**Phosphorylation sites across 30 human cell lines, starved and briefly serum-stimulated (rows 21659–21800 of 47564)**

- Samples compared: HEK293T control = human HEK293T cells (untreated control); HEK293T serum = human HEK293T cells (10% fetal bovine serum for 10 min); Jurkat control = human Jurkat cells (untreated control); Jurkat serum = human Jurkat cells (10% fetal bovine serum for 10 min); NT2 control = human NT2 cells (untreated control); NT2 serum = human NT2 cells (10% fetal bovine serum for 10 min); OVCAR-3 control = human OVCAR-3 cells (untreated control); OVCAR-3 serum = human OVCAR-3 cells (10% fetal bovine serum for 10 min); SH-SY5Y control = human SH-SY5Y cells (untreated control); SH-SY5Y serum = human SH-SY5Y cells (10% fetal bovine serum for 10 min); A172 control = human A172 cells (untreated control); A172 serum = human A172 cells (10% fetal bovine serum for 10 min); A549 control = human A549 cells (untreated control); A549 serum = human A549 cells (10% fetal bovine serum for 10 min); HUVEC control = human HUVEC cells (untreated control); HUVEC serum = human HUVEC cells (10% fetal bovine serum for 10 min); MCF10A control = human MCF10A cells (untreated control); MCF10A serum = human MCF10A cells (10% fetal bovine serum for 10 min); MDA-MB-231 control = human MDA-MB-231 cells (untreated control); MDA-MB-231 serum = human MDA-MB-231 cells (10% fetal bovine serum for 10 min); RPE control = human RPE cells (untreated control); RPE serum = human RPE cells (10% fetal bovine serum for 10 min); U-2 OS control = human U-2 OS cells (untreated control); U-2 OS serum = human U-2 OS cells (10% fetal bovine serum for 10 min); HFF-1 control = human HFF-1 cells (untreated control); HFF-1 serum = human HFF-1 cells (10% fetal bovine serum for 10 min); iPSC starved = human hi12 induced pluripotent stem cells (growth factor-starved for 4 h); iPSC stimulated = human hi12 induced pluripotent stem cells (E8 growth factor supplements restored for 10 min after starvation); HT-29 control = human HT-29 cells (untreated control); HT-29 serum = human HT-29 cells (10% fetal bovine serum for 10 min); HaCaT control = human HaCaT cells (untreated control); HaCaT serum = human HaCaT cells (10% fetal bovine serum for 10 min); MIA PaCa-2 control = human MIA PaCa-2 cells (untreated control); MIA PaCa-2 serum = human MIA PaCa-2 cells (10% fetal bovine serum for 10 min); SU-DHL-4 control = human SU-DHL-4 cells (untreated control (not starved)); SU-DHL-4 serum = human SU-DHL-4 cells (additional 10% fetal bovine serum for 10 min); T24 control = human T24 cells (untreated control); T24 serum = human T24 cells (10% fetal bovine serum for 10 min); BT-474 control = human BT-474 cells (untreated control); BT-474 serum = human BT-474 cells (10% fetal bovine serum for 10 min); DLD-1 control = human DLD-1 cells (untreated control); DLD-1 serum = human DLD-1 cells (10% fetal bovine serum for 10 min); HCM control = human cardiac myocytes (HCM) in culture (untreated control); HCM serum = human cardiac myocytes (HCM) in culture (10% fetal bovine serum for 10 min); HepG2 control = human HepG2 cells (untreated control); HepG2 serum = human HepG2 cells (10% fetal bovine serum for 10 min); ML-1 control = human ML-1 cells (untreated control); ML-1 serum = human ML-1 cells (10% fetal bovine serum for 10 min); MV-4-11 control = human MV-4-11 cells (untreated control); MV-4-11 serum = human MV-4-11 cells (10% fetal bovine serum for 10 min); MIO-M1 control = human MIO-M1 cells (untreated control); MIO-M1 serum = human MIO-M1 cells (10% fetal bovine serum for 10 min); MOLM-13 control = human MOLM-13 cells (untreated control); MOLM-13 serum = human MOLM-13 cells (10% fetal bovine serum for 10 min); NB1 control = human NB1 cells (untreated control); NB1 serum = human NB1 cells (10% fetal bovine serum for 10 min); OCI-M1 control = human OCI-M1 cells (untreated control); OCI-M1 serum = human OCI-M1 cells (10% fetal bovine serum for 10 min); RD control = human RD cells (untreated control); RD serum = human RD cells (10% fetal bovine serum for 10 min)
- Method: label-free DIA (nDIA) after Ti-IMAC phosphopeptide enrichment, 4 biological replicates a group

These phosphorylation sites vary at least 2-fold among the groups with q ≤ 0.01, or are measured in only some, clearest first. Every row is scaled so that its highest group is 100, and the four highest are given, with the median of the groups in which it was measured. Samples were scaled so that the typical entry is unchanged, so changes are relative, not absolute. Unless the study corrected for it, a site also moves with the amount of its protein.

Symbol,Site,Accession,Protein name,Levels
CHTOP,T33,Q9Y3Y2,Chromatin target of PRMT1 protein,"OCI-M1 control (100), OCI-M1 serum (78), SH-SY5Y control (48), SH-SY5Y serum (47), median of 60 (26)"
MON2,S205,Q7Z3U7,Protein MON2 homolog,"SU-DHL-4 serum (100), SU-DHL-4 control (86), RD serum (52), RD control (48), median of 38 (14)"
HNRNPK,S36,P61978,Heterogeneous nuclear ribonucleoprotein K,"SH-SY5Y control (100), SH-SY5Y serum (68), HEK293T control (47), Jurkat serum (34), median of 24 (19)"
HMGCR,S356,P04035,3-hydroxy-3-methylglutaryl-coenzyme A reductase,"iPSC stimulated (100), iPSC starved (75), Jurkat serum (60), Jurkat control (58), median of 20 (23)"
NSL1,T242,Q96IY1,Kinetochore-associated protein NSL1 homolog,"MDA-MB-231 control (100), MDA-MB-231 serum (96), NB1 control (72), OCI-M1 control (71), median of 46 (36)"
CDT1,T29 and/or S31,Q9H211,DNA replication factor Cdt1,"OCI-M1 control (100), OCI-M1 serum (86), MV-4-11 control (71), MV-4-11 serum (69), median of 50 (24)"
ACTN1,S145,P12814,Alpha-actinin-1,"HUVEC serum (100), HUVEC control (96), MIO-M1 control (52), MIO-M1 serum (41), median of 12 (7)"
ADNP2,T866,Q6IQ32,Activity-dependent neuroprotector homeobox protein 2,"iPSC starved (100), iPSC stimulated (98), MOLM-13 control (90), MOLM-13 serum (70), median of 32 (30)"
CEP135,S1126,Q66GS9,Centrosomal protein of 135 kDa,"SH-SY5Y control (100), SH-SY5Y serum (64), MIO-M1 serum (47), DLD-1 control (32), median of 24 (14)"
PRKD2,S197,Q9BZL6,Serine/threonine-protein kinase D2,"HUVEC control (100), SU-DHL-4 control (97), MCF10A control (95), HT-29 control (87), median of 60 (33)"
FBXO46,S338,Q6PJ61,F-box only protein 46,"SU-DHL-4 serum (100), Jurkat serum (82), Jurkat control (78), SU-DHL-4 control (75), median of 28 (27)"
BAG6,T251,P46379,Large proline-rich protein BAG6,"U-2 OS serum (100), iPSC stimulated (65), DLD-1 serum (60), MOLM-13 control (60), median of 24 (29)"
MTCL3,S569,Q5TF21,Microtubule cross-linking factor 3,"NB1 serum (100), NB1 control (79), RD control (<1), HCM control (<1), median of 8 (<1)"
DNAAF5,S817,Q86Y56,Dynein axonemal assembly factor 5,"SU-DHL-4 control (100), MOLM-13 serum (98), MOLM-13 control (80), SU-DHL-4 serum (57), median of 12 (42)"
FARP1,S424,Q9Y4F1,"FERM, ARHGEF and pleckstrin domain-containing protein 1","BT-474 serum (100), NB1 control (100), BT-474 control (97), NB1 serum (90), median of 16 (50)"
SHROOM1,S306,Q2M3G4,Protein Shroom1,"U-2 OS serum (100), MIO-M1 serum (96), HT-29 serum (89), HFF-1 serum (48), median of 14 (27)"
ACSS2,S30,Q9NR19,"Acetyl-coenzyme A synthetase, cytoplasmic","HFF-1 control (100), MCF10A control (100), HepG2 serum (97), HepG2 control (94), median of 60 (30)"
INTS1,T83,Q8N201,Integrator complex subunit 1,"SU-DHL-4 control (100), SU-DHL-4 serum (81), MV-4-11 serum (74), MV-4-11 control (72), median of 60 (35)"
EPRS1,S954,P07814,Bifunctional glutamate/proline--tRNA ligase,"HCM serum (100), DLD-1 serum (87), BT-474 serum (68), MIO-M1 serum (53), median of 40 (11)"
CIAPIN1,T136,Q6FI81,Anamorsin,"HepG2 serum (100), MOLM-13 control (75), MOLM-13 serum (70), HepG2 control (50), median of 24 (9)"
MACROH2A2,S342,Q9P0M6,Core histone macro-H2A.2,"BT-474 serum (100), BT-474 control (90), SH-SY5Y serum (50), SH-SY5Y control (49), median of 18 (20)"
ZFC3H1,S809,O60293,Zinc finger C3H1 domain-containing protein,"OCI-M1 serum (100), iPSC stimulated (96), iPSC starved (67), MOLM-13 control (61), median of 24 (42)"
FOSL2,S215,P15408,Fos-related antigen 2,"HaCaT serum (100), MCF10A serum (78), HCM serum (76), MOLM-13 serum (68), median of 26 (32)"
NRBF2,S120,Q96F24,Nuclear receptor-binding factor 2,"iPSC starved (100), iPSC stimulated (94), NT2 control (82), A172 control (80), median of 52 (42)"
SRRM2,S1152,Q9UQ35,Serine/arginine repetitive matrix protein 2,"A172 serum (100), MIO-M1 serum (94), A549 serum (86), SH-SY5Y serum (86), median of 58 (34)"
WRN,S478,Q14191,Bifunctional 3'-5' exonuclease/ATP-dependent helicase WRN,"Jurkat control (100), MV-4-11 control (100), Jurkat serum (94), NT2 control (87), median of 30 (35)"
ZNF34,S113,Q8IZ26,Zinc finger protein 34,"HT-29 control (100), MV-4-11 serum (98), MV-4-11 control (97), HT-29 serum (95), median of 48 (33)"
MDC1,T1321,Q14676,Mediator of DNA damage checkpoint protein 1,"MOLM-13 serum (100), HEK293T control (84), MOLM-13 control (68), HEK293T serum (52), median of 32 (9)"
RFTN1,S241,Q14699,Raftlin,"NB1 serum (100), SU-DHL-4 serum (60), HCM serum (47), SU-DHL-4 control (42), median of 30 (5)"
PDZD4,S249,Q76G19,PDZ domain-containing protein 4,"iPSC stimulated (100), iPSC starved (98), NT2 control (31), NT2 serum (27), median of 12 (4)"
DBF4,S508,Q9UBU7,Protein DBF4 homolog A,"SH-SY5Y control (100), NT2 control (99), SH-SY5Y serum (89), NT2 serum (84), median of 50 (26)"
MYPN,S124,Q86TC9,Myopalladin,"RD serum (100), RD control (97), MIA PaCa-2 serum (89), MIA PaCa-2 control (77), median of 10 (4)"
ALMS1,S3960,Q8TCU4,Centrosome-associated protein ALMS1,"HepG2 serum (100), HepG2 control (84), HEK293T serum (68), MDA-MB-231 serum (65), median of 34 (32)"
SCAF11,S1127,Q99590,Protein SCAF11,"HaCaT serum (100), MOLM-13 serum (99), MOLM-13 control (99), NT2 serum (89), median of 56 (55)"
NHERF2,S43,Q15599,Na(+)/H(+) exchange regulatory cofactor NHE-RF2,"OVCAR-3 control (100), DLD-1 control (93), MIO-M1 control (91), T24 control (85), median of 12 (74)"
FAM83B,S543,Q5T0W9,Protein FAM83B,"OVCAR-3 control (100), MCF10A serum (92), DLD-1 serum (75), HaCaT serum (65), median of 10 (48)"
RAB11B,S20,Q15907,Ras-related protein Rab-11B,"HT-29 control (100), HT-29 serum (89), BT-474 serum (75), BT-474 control (69), median of 50 (26)"
MYDGF,S132,Q969H8,Myeloid-derived growth factor,"HepG2 serum (100), HepG2 control (65), MOLM-13 serum (42), MOLM-13 control (31), median of 10 (3)"
SLC16A7,S472,O60669,Monocarboxylate transporter 2,"MCF10A serum (100), OVCAR-3 serum (89), OVCAR-3 control (51), MCF10A control (48), median of 26 (16)"
MAML1,T288,Q92585,Mastermind-like protein 1,"SH-SY5Y control (100), NB1 control (69), Jurkat control (61), T24 control (28), median of 26 (12)"
MYO9A,S1307,B2RTY4,Unconventional myosin-IXa,"ML-1 control (100), MIO-M1 serum (88), SU-DHL-4 control (53), MIO-M1 control (51), median of 46 (4)"
PPM1B,S376,O75688,Protein phosphatase 1B,"SH-SY5Y serum (100), SH-SY5Y control (61), SU-DHL-4 serum (22), MIA PaCa-2 control (17), median of 22 (3)"
PDE7B,S45,Q9NP56,"3',5'-cyclic-AMP phosphodiesterase 7B","HCM control (100), HCM serum (80), NB1 serum (36), NB1 control (35), median of 12 (14)"
SON,S142,P18583,Protein SON,"Jurkat serum (100), Jurkat control (87), SU-DHL-4 serum (84), U-2 OS control (60), median of 52 (21)"
KAT6B,S1048,Q8WYB5,Histone acetyltransferase KAT6B,"SU-DHL-4 control (100), SU-DHL-4 serum (85), HFF-1 control (84), OVCAR-3 control (82), median of 60 (30)"
ARHGEF40,S961,Q8TER5,Rho guanine nucleotide exchange factor 40,"HepG2 control (100), U-2 OS control (87), HepG2 serum (83), NB1 serum (82), median of 18 (41)"
PPP1R35,S12,Q8TAP8,Protein phosphatase 1 regulatory subunit 35,"MIA PaCa-2 control (100), MIA PaCa-2 serum (86), DLD-1 serum (36), ML-1 control (27), median of 38 (10)"
ZBTB44,S194,Q8NCP5,Zinc finger and BTB domain-containing protein 44,"OCI-M1 control (100), OCI-M1 serum (100), MOLM-13 serum (84), MOLM-13 control (76), median of 58 (29)"
PLEKHA4,S244,Q9H4M7,Pleckstrin homology domain-containing family A member 4,"HFF-1 control (100), HCM control (97), HCM serum (63), ML-1 serum (54), median of 18 (20)"
SHCBP1,S273,Q8NEM2,SHC SH2 domain-binding protein 1,"DLD-1 control (100), DLD-1 serum (96), MIO-M1 control (93), A172 control (89), median of 28 (54)"
PLEKHG1,S1183,Q9ULL1,Pleckstrin homology domain-containing family G member 1,"OVCAR-3 serum (100), OVCAR-3 control (68), HT-29 serum (56), HT-29 control (51), median of 26 (18)"
LIMK2,S297,P53671,LIM domain kinase 2,"HUVEC control (100), OVCAR-3 serum (51), U-2 OS control (49), HUVEC serum (43), median of 22 (12)"
SRRM2,S1064,Q9UQ35,Serine/arginine repetitive matrix protein 2,"Jurkat serum (100), Jurkat control (100), MIA PaCa-2 control (59), MCF10A control (52), median of 32 (20)"
SHB,Y246,Q15464,SH2 domain-containing adapter protein B,"MCF10A serum (100), MCF10A control (59), MDA-MB-231 serum (51), A549 control (45), median of 28 (24)"
KDM4C,S487,Q9H3R0,Lysine-specific demethylase 4C,"OCI-M1 control (100), OCI-M1 serum (87), MV-4-11 control (19), A549 serum (17), median of 12 (7)"
RRM1,S780,P23921,Ribonucleoside-diphosphate reductase large subunit,"RPE serum (100), MOLM-13 control (97), SU-DHL-4 control (97), SU-DHL-4 serum (82), median of 24 (13)"
PLCG2,S341,P16885,"1-phosphatidylinositol 4,5-bisphosphate phosphodiesterase gamma-2","SU-DHL-4 control (100), SU-DHL-4 serum (91), MV-4-11 control (<1), MV-4-11 serum (<1)"
PFAS,S569,O15067,Phosphoribosylformylglycinamidine synthase,"A549 serum (100), iPSC stimulated (99), OCI-M1 serum (90), A549 control (87), median of 60 (43)"
CLIP2,S54,Q9UDT6,CAP-Gly domain-containing linker protein 2,"MIO-M1 control (100), HaCaT control (89), MIO-M1 serum (85), T24 control (73), median of 40 (24)"
ZBTB10,S210,Q96DT7,Zinc finger and BTB domain-containing protein 10,"HEK293T serum (100), U-2 OS serum (94), OVCAR-3 serum (67), BT-474 serum (58), median of 50 (19)"
FASN,S2236,P49327,Fatty acid synthase,"MCF10A control (100), MCF10A serum (98), HepG2 serum (62), MIA PaCa-2 serum (62), median of 60 (24)"
CERT1,S123,Q9Y5P4,Ceramide transfer protein,"SU-DHL-4 control (100), NT2 control (95), SU-DHL-4 serum (92), HaCaT control (88), median of 26 (13)"
ANKS4B,S283,Q8N8V4,Ankyrin repeat and SAM domain-containing protein 4B,"A549 serum (100), HT-29 serum (94), HT-29 control (62), A549 control (45), median of 6 (45)"
ANAPC2,S314,Q9UJX6,Anaphase-promoting complex subunit 2,"iPSC starved (100), iPSC stimulated (99), DLD-1 serum (87), HaCaT serum (84), median of 60 (47)"
SP6,S20,Q3SY56,Transcription factor Sp6,"HT-29 control (100), HT-29 serum (86), HaCaT control (46), HaCaT serum (39), median of 10 (13)"
ZNF827,S157,Q17R98,Zinc finger protein 827,"SH-SY5Y control (100), A172 control (63), T24 control (56), OCI-M1 serum (53), median of 48 (18)"
ARHGEF2,S151,Q92974,Rho guanine nucleotide exchange factor 2,"A172 control (100), A172 serum (93), MCF10A control (73), MIO-M1 control (69), median of 60 (29)"
NEDD4L,S464,Q96PU5,E3 ubiquitin-protein ligase NEDD4-like,"MDA-MB-231 serum (100), MDA-MB-231 control (92), BT-474 serum (61), BT-474 control (58), median of 18 (13)"
CHEK1,S317,O14757,Serine/threonine-protein kinase Chk1,"SU-DHL-4 control (100), SU-DHL-4 serum (89), HEK293T control (72), NT2 control (71), median of 22 (36)"
RTN1,T279,Q16799,Reticulon-1,"RD serum (100), RD control (96), NB1 control (56), NB1 serum (50), median of 8 (13)"
INPP5F,S910,Q9Y2H2,Phosphatidylinositide phosphatase SAC2,"U-2 OS serum (100), MCF10A serum (77), NB1 serum (64), MV-4-11 serum (60), median of 10 (58)"
RALGAPA1,S860,Q6GYQ0,Ral GTPase-activating protein subunit alpha-1,"HepG2 control (100), HepG2 serum (97), MCF10A control (84), MCF10A serum (63), median of 60 (28)"
HSPA4L,S508,O95757,Heat shock 70 kDa protein 4L,"MCF10A serum (100), MDA-MB-231 serum (46), MCF10A control (44), MDA-MB-231 control (35), median of 26 (9)"
PRR14,S304,Q9BWN1,Proline-rich protein 14,"BT-474 serum (100), BT-474 control (88), HEK293T control (80), T24 control (62), median of 38 (18)"
SUPT20H,S437,Q8NEM7,Transcription factor SPT20 homolog,"SH-SY5Y control (100), HEK293T control (94), NT2 control (92), HEK293T serum (87), median of 60 (34)"
UTP14A,S453,Q9BVJ6,U3 small nucleolar RNA-associated protein 14 homolog A,"MIA PaCa-2 serum (100), HepG2 control (100), SU-DHL-4 control (95), MOLM-13 serum (92), median of 58 (44)"
R3HDM2,S349,Q9Y2K5,R3H domain-containing protein 2,"HFF-1 serum (100), RPE serum (82), HT-29 control (71), HT-29 serum (65), median of 60 (32)"
DDX59,S74,Q5T1V6,Probable ATP-dependent RNA helicase DDX59,"Jurkat serum (100), NT2 serum (76), Jurkat control (65), iPSC stimulated (64), median of 42 (20)"
PTPN13,S936,Q12923,Tyrosine-protein phosphatase non-receptor type 13,"ML-1 serum (100), ML-1 control (70), HFF-1 serum (53), MCF10A serum (29), median of 18 (14)"
SPECC1,S917,Q5M775,Cytospin-B,"RPE control (100), OVCAR-3 control (87), A549 control (50), MIO-M1 control (46), median of 30 (16)"
BAG6,S1117,P46379,Large proline-rich protein BAG6,"SH-SY5Y control (100), NT2 control (95), SH-SY5Y serum (91), HEK293T control (89), median of 60 (46)"
SHISA3,S154,A0PJX4,Protein shisa-3 homolog,"HUVEC control (100), HUVEC serum (90), NB1 control (77), NB1 serum (56), median of 12 (3)"
DHX9,S1033,Q08211,ATP-dependent RNA helicase A,"MOLM-13 serum (100), OCI-M1 control (84), OCI-M1 serum (74), MOLM-13 control (66), median of 18 (22)"
CHAMP1,S462,Q96JM3,Chromosome alignment-maintaining phosphoprotein 1,"NT2 control (100), SH-SY5Y control (74), NT2 serum (50), SH-SY5Y serum (49), median of 20 (20)"
PNPLA7,S355,Q6ZV29,Patatin-like phospholipase domain-containing protein 7,"HCM serum (100), HCM control (74), ML-1 serum (58), HFF-1 serum (32), median of 12 (24)"
SETD1A,T540,O15047,Histone-lysine N-methyltransferase SETD1A,"HepG2 serum (100), HepG2 control (83), MV-4-11 control (76), MV-4-11 serum (73), median of 18 (30)"
MCM2,S27,P49736,DNA replication licensing factor MCM2,"Jurkat control (100), HEK293T control (85), SU-DHL-4 control (82), NT2 control (82), median of 60 (23)"
SHROOM3,S1462,Q8TF72,Protein Shroom3,"HT-29 control (100), DLD-1 control (84), HT-29 serum (83), BT-474 control (70), median of 14 (21)"
ZC3HAV1,S257,Q7Z2W4,Zinc finger CCCH-type antiviral protein 1,"HFF-1 control (100), RD control (95), HT-29 control (85), RD serum (85), median of 60 (35)"
TJP1,S1065,Q07157,Tight junction protein 1,"HFF-1 serum (100), iPSC stimulated (93), iPSC starved (74), RPE serum (55), median of 24 (20)"
MUC5AC,S3643,P98088,Mucin-5AC,"HT-29 serum (100), HT-29 control (71), DLD-1 control (3), DLD-1 serum (2), median of 6 (2)"
ATG9A,S656,Q7Z3C6,Autophagy-related protein 9A,"OVCAR-3 control (100), RPE control (89), MDA-MB-231 control (78), OVCAR-3 serum (77), median of 60 (37)"
NCAPH,S92,Q15003,Condensin complex subunit 2,"MOLM-13 serum (100), MOLM-13 control (92), SU-DHL-4 control (65), OCI-M1 control (60), median of 28 (17)"
PHC2,S733,Q8IXK0,Polyhomeotic-like protein 2,"SU-DHL-4 control (100), HepG2 serum (61), OCI-M1 control (58), MV-4-11 control (57), median of 26 (27)"
TXLNA,S515,P40222,Alpha-taxilin,"HFF-1 serum (100), HCM serum (89), U-2 OS serum (78), HCM control (76), median of 60 (36)"
ERLIN1,S336,O75477,Erlin-1,"HFF-1 control (100), RPE serum (93), RPE control (73), HCM control (65), median of 12 (50)"
ZNF592,S331,Q92610,Zinc finger protein 592,"HT-29 serum (100), HT-29 control (93), NT2 control (93), Jurkat control (57), median of 32 (15)"
PHF23,S64,Q9BUL5,PHD finger protein 23,"OCI-M1 serum (100), NT2 serum (76), OCI-M1 control (64), MOLM-13 serum (53), median of 32 (20)"
AHDC1,Y871,Q5TGY3,Transcription factor Gibbin,"SU-DHL-4 serum (100), MIO-M1 serum (56), ML-1 serum (47), MDA-MB-231 serum (40), median of 28 (13)"
PDXDC1,S722,Q6P996,Pyridoxal-dependent decarboxylase domain-containing protein 1,"A172 serum (100), A172 control (81), iPSC stimulated (49), HUVEC serum (47), median of 56 (26)"
FARP2,S428,O94887,"FERM, ARHGEF and pleckstrin domain-containing protein 2","HCM control (100), MIA PaCa-2 control (91), A172 control (90), HFF-1 control (90), median of 50 (43)"
TCF20,S583,Q9UGU0,Transcription factor 20,"SH-SY5Y serum (100), OVCAR-3 serum (95), HEK293T serum (92), NT2 control (91), median of 60 (26)"
ITPK1,S396,Q13572,Inositol-tetrakisphosphate 1-kinase,"BT-474 control (100), HT-29 control (94), HT-29 serum (72), BT-474 serum (57), median of 14 (28)"
LUZP1,S745,Q86V48,Leucine zipper protein 1,"HFF-1 control (100), T24 control (46), NT2 control (42), NT2 serum (36), median of 20 (16)"
TAF12,T43,Q16514,Transcription initiation factor TFIID subunit 12,"HEK293T control (100), OVCAR-3 serum (89), HEK293T serum (89), SH-SY5Y control (88), median of 60 (45)"
EIF4ENIF1,S74,Q9NRA8,Eukaryotic translation initiation factor 4E transporter,"HUVEC serum (100), HUVEC control (94), BT-474 serum (76), BT-474 control (76), median of 60 (36)"
MYBBP1A,S11,Q9BQG0,Myb-binding protein 1A,"Jurkat serum (100), Jurkat control (95), A549 serum (93), A549 control (93), median of 60 (28)"
NUP153,S320,P49790,Nuclear pore complex protein Nup153,"OCI-M1 control (100), OCI-M1 serum (98), Jurkat control (78), T24 control (76), median of 52 (44)"
OSBPL3,S416,Q9H4L5,Oxysterol-binding protein-related protein 3,"SU-DHL-4 control (100), SU-DHL-4 serum (89), HaCaT control (61), HaCaT serum (35), median of 16 (16)"
PDE1A,S120,P54750,"Dual specificity calcium/calmodulin-dependent 3',5'-cyclic nucleotide phosphodiesterase 1A","MIO-M1 serum (100), HCM serum (67), HCM control (17), MIO-M1 control (11), median of 10 (8)"
TSSC4,S146,Q9Y5U2,U5 small nuclear ribonucleoprotein TSSC4,"HEK293T control (100), OVCAR-3 serum (97), OVCAR-3 control (89), Jurkat serum (81), median of 40 (17)"
TUBB4B,Y222,P68371,Tubulin beta-4B chain,"SU-DHL-4 serum (100), SU-DHL-4 control (89), MIO-M1 control (13), HaCaT control (6), median of 14 (2)"
PHACTR3,S230,Q96KR7,Phosphatase and actin regulator 3,"MOLM-13 control (100), MOLM-13 serum (98), SH-SY5Y control (23), NB1 serum (20), median of 10 (18)"
TJP1,T1567,Q07157,Tight junction protein 1,"BT-474 serum (100), iPSC starved (41), BT-474 control (39), ML-1 control (37), median of 20 (23)"
ADAM9,S799,Q13443,Disintegrin and metalloproteinase domain-containing protein 9,"HEK293T control (100), HCM control (84), RPE control (61), OVCAR-3 control (49), median of 20 (20)"
OGA,S505,O60502,Protein O-GlcNAcase,"A172 serum (100), A172 control (96), SU-DHL-4 serum (81), iPSC stimulated (80), median of 56 (30)"
SYTL4,S74,Q96C24,Synaptotagmin-like protein 4,"HUVEC control (100), OCI-M1 control (77), OCI-M1 serum (52), HT-29 control (48), median of 14 (17)"
NDC1,S474,Q9BTX1,Nucleoporin NDC1,"OVCAR-3 control (100), iPSC starved (95), HCM control (94), NT2 serum (87), median of 60 (42)"
AHNAK2,S5542,Q8IVF2,Protein AHNAK2,"HUVEC serum (100), MCF10A serum (85), U-2 OS serum (77), A172 serum (74), median of 26 (14)"
MDH2,T213,P40926,"Malate dehydrogenase, mitochondrial","ML-1 control (100), HepG2 serum (94), ML-1 serum (89), OCI-M1 control (87), median of 20 (13)"
FEN1,S16,P39748,Flap endonuclease 1,"MOLM-13 serum (100), MOLM-13 control (61), SU-DHL-4 control (13), HaCaT serum (11), median of 14 (7)"
ATAD2B,S61,Q9ULI0,ATPase family AAA domain-containing protein 2B,"Jurkat control (100), Jurkat serum (88), SH-SY5Y control (48), SH-SY5Y serum (37), median of 26 (8)"
RGPD8,S796,O14715,RANBP2-like and GRIP domain-containing protein 8,"DLD-1 control (100), HEK293T control (88), HEK293T serum (83), DLD-1 serum (79), median of 18 (32)"
MSH6,T1085,P52701,DNA mismatch repair protein Msh6,"U-2 OS serum (100), OCI-M1 control (97), OCI-M1 serum (96), iPSC stimulated (94), median of 34 (22)"
POLDIP3,S204,Q9BY77,Polymerase delta-interacting protein 3,"MV-4-11 control (100), MV-4-11 serum (91), HaCaT serum (10), Jurkat control (9), median of 6 (9)"
SON,S55,P18583,Protein SON,"SU-DHL-4 control (100), SU-DHL-4 serum (75), HepG2 control (33), OCI-M1 serum (27), median of 24 (7)"
MAST3,S1136,O60307,Microtubule-associated serine/threonine-protein kinase 3,"SU-DHL-4 control (100), SU-DHL-4 serum (40), MV-4-11 serum (29), MV-4-11 control (27), median of 12 (14)"
SNX2,S119,O60749,Sorting nexin-2,"MIA PaCa-2 serum (100), HFF-1 control (72), MIA PaCa-2 control (68), HFF-1 serum (59), median of 60 (31)"
CEP120,S347,Q8N960,Centrosomal protein of 120 kDa,"ML-1 serum (100), SH-SY5Y serum (95), NB1 serum (90), ML-1 control (82), median of 26 (42)"
NOM1,S57,Q5C9Z4,Nucleolar MIF4G domain-containing protein 1,"MOLM-13 control (100), SU-DHL-4 serum (84), MV-4-11 control (76), MOLM-13 serum (72), median of 10 (42)"
IGSF1,S1329,Q8N6C5,Immunoglobulin superfamily member 1,"HepG2 control (100), HepG2 serum (100), iPSC stimulated (20), iPSC starved (16), median of 10 (3)"
MED26,S535,O95402,Mediator of RNA polymerase II transcription subunit 26,"NT2 control (100), MOLM-13 control (96), MV-4-11 serum (93), MOLM-13 serum (90), median of 60 (28)"
ZMYM2,T840,Q9UBW7,Zinc finger MYM-type protein 2,"OCI-M1 control (100), NT2 control (15), OCI-M1 serum (6), NT2 serum (<1)"
PTPN1,S352,P18031,Tyrosine-protein phosphatase non-receptor type 1,"T24 serum (100), BT-474 serum (95), OCI-M1 serum (83), OCI-M1 control (82), median of 60 (33)"
GAREM1,S610,Q9H706,GRB2-associated and regulator of MAPK protein 1,"SH-SY5Y serum (100), SH-SY5Y control (98), MCF10A serum (17), MCF10A control (16), median of 18 (9)"
PKN2,S583,Q16513,Serine/threonine-protein kinase N2,"MIA PaCa-2 serum (100), MCF10A serum (89), MIA PaCa-2 control (82), T24 serum (78), median of 60 (24)"
EFNB3,Y311,Q15768,Ephrin-B3,"SH-SY5Y serum (100), SH-SY5Y control (94), Jurkat control (69), HEK293T control (67), median of 22 (12)"
CTNNA1,S898,P35221,Catenin alpha-1,"BT-474 control (100), HUVEC serum (65), HUVEC control (48), BT-474 serum (45), median of 20 (17)"
APC,S1610,P25054,Adenomatous polyposis coli protein,"HEK293T control (100), HEK293T serum (71), OVCAR-3 control (50), OVCAR-3 serum (38), median of 16 (4)"
ACIN1,T682,Q9UKV3,Apoptotic chromatin condensation inducer in the nucleus,"HepG2 control (100), HepG2 serum (85), SU-DHL-4 control (83), SU-DHL-4 serum (75), median of 60 (33)"
SYNE3,S900,Q6ZMZ3,Nesprin-3,"MDA-MB-231 serum (100), MDA-MB-231 control (97), RD serum (81), HepG2 control (68), median of 18 (20)"
CDV3,S30,Q9UKY7,Protein CDV3 homolog,"OVCAR-3 control (100), OVCAR-3 serum (94), HCM serum (55), HUVEC serum (55), median of 60 (23)"